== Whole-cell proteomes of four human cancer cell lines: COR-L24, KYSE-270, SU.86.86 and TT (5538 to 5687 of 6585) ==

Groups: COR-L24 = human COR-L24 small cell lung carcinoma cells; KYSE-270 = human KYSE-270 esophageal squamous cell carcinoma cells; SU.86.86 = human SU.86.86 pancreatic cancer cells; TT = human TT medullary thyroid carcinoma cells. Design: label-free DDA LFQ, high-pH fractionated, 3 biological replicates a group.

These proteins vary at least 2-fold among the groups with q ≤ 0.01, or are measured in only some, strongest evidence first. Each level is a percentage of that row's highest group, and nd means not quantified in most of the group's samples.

gene	description	COR-L24	KYSE-270	SU.86.86	TT
GADD45GIP1	Large ribosomal subunit protein mL64	38	99	100	85
POLRMT	DNA-directed RNA polymerase, mitochondrial	47	100	87	59
SRRM1	Serine/arginine repetitive matrix protein 1	61	100	97	45
ARL1	ADP-ribosylation factor-like protein 1	100	46	68	60
TPM3	Tropomyosin alpha-3 chain	44	97	100	80
RPS6KB2	Ribosomal protein S6 kinase beta-2	100	34	61	89
RPL4	Large ribosomal subunit protein uL4	63	97	100	44
PGAP4	GPI-N-acetylgalactosamine transferase PGAP4	100	33	32	nd
MED28	Mediator of RNA polymerase II transcription subunit 28	100	64	41	nd
RFX2	DNA-binding protein RFX2	100	50	31	83
NUDT16L1	Tudor-interacting repair regulator protein	49	84	50	100
CEP43	Centrosomal protein 43	81	35	100	84
KLF5	Krueppel-like factor 5	nd	100	40	nd
FAM234A	Protein FAM234A	42	62	60	100
XPO6	Exportin-6	32	100	90	60
TMCC1	Transmembrane and coiled-coil domains protein 1	51	99	100	36
ENTPD6	Ectonucleoside triphosphate diphosphohydrolase 6	100	30	nd	38
NDUFAF6	NADH dehydrogenase (ubiquinone) complex I, assembly factor 6	46	100	53	87
TMCO1	Calcium load-activated calcium channel	79	43	100	77
PTP4A2	Protein tyrosine phosphatase type IVA 2	89	46	100	84
CSNK1G3	Casein kinase I isoform gamma-3	100	49	59	44
SF3B5	Splicing factor 3B subunit 5	39	100	72	38
THEM6	Protein THEM6	58	44	56	100
THYN1	Thymocyte nuclear protein 1	100	42	69	72
RSPRY1	RING finger and SPRY domain-containing protein 1	36	77	100	87
SMNDC1	Survival of motor neuron-related-splicing factor 30	89	100	95	48
RNF138	E3 ubiquitin-protein ligase RNF138	33	100	nd	nd
YBX3	Y-box-binding protein 3	nd	44	100	nd
UBQLN1	Ubiquilin-1	90	100	72	44
DNAJC19	Mitochondrial import inner membrane translocase subunit TIM14	49	46	57	100
WRN	Bifunctional 3'-5' exonuclease/ATP-dependent helicase WRN	100	84	43	nd
NCOR1	Nuclear receptor corepressor 1	49	100	68	86
RBM4B	RNA-binding protein 4B	82	100	31	48
ABCF2	ATP-binding cassette sub-family F member 2	54	65	100	46
MPHOSPH8	M-phase phosphoprotein 8	58	100	60	48
NOSIP	Nitric oxide synthase-interacting protein	66	43	68	100
GOPC	Golgi-associated PDZ and coiled-coil motif-containing protein	50	57	100	44
MOB2	MOB kinase activator 2	100	29	23	50
SLC35F5	Solute carrier family 35 member F5	31	nd	100	nd
KEAP1	Kelch-like ECH-associated protein 1	45	100	45	54
MSTO1	Protein misato homolog 1	42	47	39	100
STT3A	Dolichyl-diphosphooligosaccharide--protein glycosyltransferase subunit STT3A	45	49	100	73
PIK3R4	Phosphoinositide 3-kinase regulatory subunit 4	100	67	50	57
G3BP1	Ras GTPase-activating protein-binding protein 1	45	61	100	54
BMI1	Polycomb complex protein BMI-1	53	31	33	100
GOSR1	Golgi SNAP receptor complex member 1	53	44	93	100
MTX1	Metaxin-1	46	73	96	100
CHCHD2/CHCHD2P9	Coiled-coil-helix-coiled-coil-helix domain-containing protein 2	51	42	65	100
BTF3	Transcription factor BTF3	42	41	100	47
LRRC14	Leucine-rich repeat-containing protein 14	47	nd	28	100
TFAP2C	Transcription factor AP-2 gamma	29	100	nd	nd
OSGEP	tRNA N6-adenosine threonylcarbamoyltransferase	82	48	48	100
POMP	Proteasome maturation protein	100	40	30	nd
TMEM115	Transmembrane protein 115	32	59	100	36
MRPL52	Large ribosomal subunit protein mL52	55	100	71	33
LMAN1	Protein ERGIC-53	54	55	50	100
HNRNPUL1	Heterogeneous nuclear ribonucleoprotein U-like protein 1	100	49	93	72
GTF3C6	General transcription factor 3C polypeptide 6	28	76	100	22
STX6	Syntaxin-6	81	100	43	45
MIER2	Mesoderm induction early response protein 2	100	23	nd	51
ARMT1	Damage-control phosphatase ARMT1	100	47	53	70
MDH2	Malate dehydrogenase, mitochondrial	47	64	100	71
CCNT1	Cyclin-T1	55	100	45	47
YWHAG	14-3-3 protein gamma	54	42	69	100
SAP30BP	SAP30-binding protein	48	100	90	57
RPSA	Small ribosomal subunit protein uS2	60	56	100	41
CPEB4	Cytoplasmic polyadenylation element-binding protein 4	37	nd	nd	100
CYP2J2	Cytochrome P450 2J2	25	100	26	nd
IP6K1	Inositol hexakisphosphate kinase 1	100	43	59	30
RSRC1	Serine/Arginine-related protein 53	100	94	71	44
TUBGCP4	Gamma-tubulin complex component 4	90	36	57	100
CCDC85C	Coiled-coil domain-containing protein 85C	36	100	72	53
LANCL2	LanC-like protein 2	100	45	40	63
DYNC1I1	Cytoplasmic dynein 1 intermediate chain 1	100	nd	nd	46
DTNA	Dystrobrevin alpha	33	60	nd	100
HFE	Hereditary hemochromatosis protein	nd	100	66	30
EIF1AX	Eukaryotic translation initiation factor 1A, X-chromosomal	46	64	100	47
RINT1	RAD50-interacting protein 1	37	62	76	100
TRMT13	tRNA:m(4)X modification enzyme TRM13 homolog	33	100	53	nd
LZIC	Protein LZIC	100	41	38	56
GALNT11	Polypeptide N-acetylgalactosaminyltransferase 11	nd	nd	21	100
TOX4	TOX high mobility group box family member 4	66	100	99	47
TARBP1	tRNA (guanosine(18)-2'-O)-methyltransferase TARBP1	100	81	38	60
CIAO2A	Cytosolic iron-sulfur assembly component 2A	100	36	72	73
RANBP3	Ran-binding protein 3	57	47	56	100
CMC4	Cx9C motif-containing protein 4	78	84	38	100
GPC2	Glypican-2	100	nd	nd	26
VTI1B	Vesicle transport through interaction with t-SNAREs homolog 1B	54	50	100	97
GLUD2	Glutamate dehydrogenase 2, mitochondrial	nd	nd	34	100
DDRGK1	DDRGK domain-containing protein 1	45	47	99	100
ENTPD4	Ectonucleoside triphosphate diphosphohydrolase 4	26	44	50	100
ALG12	Dol-P-Man:Man(7)GlcNAc(2)-PP-Dol alpha-1,6-mannosyltransferase	79	34	100	71
SPATA2	Spermatogenesis-associated protein 2	100	nd	nd	27
SPIN1	Spindlin-1	56	100	74	37
KAT2A	Histone acetyltransferase KAT2A	23	100	63	21
VTA1	Vacuolar protein sorting-associated protein VTA1 homolog	100	48	48	47
C1orf122	Uncharacterized protein C1orf122	100	39	49	49
CWF19L2	CWF19-like protein 2	68	96	100	39
CPSF7	Cleavage and polyadenylation specificity factor subunit 7	48	66	73	100
SERPINB8	Serpin B8	nd	85	100	49
MRPL30	Large ribosomal subunit protein uL30m	39	100	85	86
VMP1	Vacuole membrane protein 1	27	33	100	86
UQCC3	Ubiquinol-cytochrome-c reductase complex assembly factor 3	nd	30	52	100
ILVBL	2-hydroxyacyl-CoA lyase 2	100	70	57	44
ITCH	E3 ubiquitin-protein ligase Itchy homolog	90	55	100	47
FARS2	Phenylalanine--tRNA ligase, mitochondrial	53	60	38	100
ZNHIT2	Zinc finger HIT domain-containing protein 2	63	100	36	74
CWC22	Pre-mRNA-splicing factor CWC22 homolog	43	82	100	71
MANEA	Glycoprotein endo-alpha-1,2-mannosidase	27	24	37	100
MARK3	MAP/microtubule affinity-regulating kinase 3	97	70	49	100
RTF2	Replication termination factor 2	97	91	100	46
PPIL2	RING-type E3 ubiquitin-protein ligase PPIL2	89	100	71	43
THTPA	Thiamine-triphosphatase	42	nd	nd	100
RAB18	Ras-related protein Rab-18	100	54	58	47
GIGYF1	GRB10-interacting GYF protein 1	100	nd	nd	38
DDX20	Probable ATP-dependent RNA helicase DDX20	82	100	61	41
COX5A	Cytochrome c oxidase subunit 5A, mitochondrial	38	81	91	100
WDR70	WD repeat-containing protein 70	86	100	58	48
PLEKHB2	Pleckstrin homology domain-containing family B member 2	100	nd	37	55
NT5C3B	7-methylguanosine phosphate-specific 5'-nucleotidase	46	88	42	100
TBCK	TBC domain-containing protein kinase-like protein	38	26	69	100
PIP4K2C	Phosphatidylinositol 5-phosphate 4-kinase type-2 gamma	64	49	56	100
RPS26/RPS26P11	Small ribosomal subunit protein eS26	40	69	100	44
DCTD	Deoxycytidylate deaminase	52	43	100	58
GINS4	DNA replication complex GINS protein SLD5	53	100	42	nd
MMS22L	Protein MMS22-like	100	91	76	33
MED15	Mediator of RNA polymerase II transcription subunit 15	52	88	100	41
COQ5	2-methoxy-6-polyprenyl-1,4-benzoquinol methylase, mitochondrial	48	71	100	87
SLTM	SAFB-like transcription modulator	48	81	88	100
ADARB2	Double-stranded RNA-specific editase B2	23	nd	nd	100
FBLN1	Fibulin-1	100	65	39	nd
TADA1	Transcriptional adapter 1	38	98	100	48
TECR	Very-long-chain enoyl-CoA reductase	62	100	59	47
PUSL1	tRNA pseudouridine synthase-like 1	nd	59	100	43
JTB	Protein JTB	66	24	57	100
KIF13A	Kinesin-like protein KIF13A	100	29	nd	nd
THY1	Thy-1 membrane glycoprotein	100	nd	40	66
NOS1	Nitric oxide synthase 1	100	56	nd	30
IQSEC1	IQ motif and SEC7 domain-containing protein 1	78	32	28	100
POLR3A	DNA-directed RNA polymerase III subunit RPC1	47	87	76	100
TMEM50A	Transmembrane protein 50A	92	100	51	29
RMND5A	E3 ubiquitin-protein transferase RMND5A	100	48	35	74
RPL29	Large ribosomal subunit protein eL29	61	47	100	78
ABCB10	ATP-binding cassette sub-family B member 10, mitochondrial	33	78	80	100
SEPHS2	Selenide, water dikinase 2	83	100	39	62
EXT1	Exostosin-1	70	100	29	34
FANCA	Fanconi anemia group A protein	100	93	33	40
CBX5	Chromobox protein homolog 5	100	49	91	91
NUP42	Nucleoporin NUP42	44	100	82	44
ATP5MJ	ATP synthase F(0) complex subunit j, mitochondrial	43	90	56	100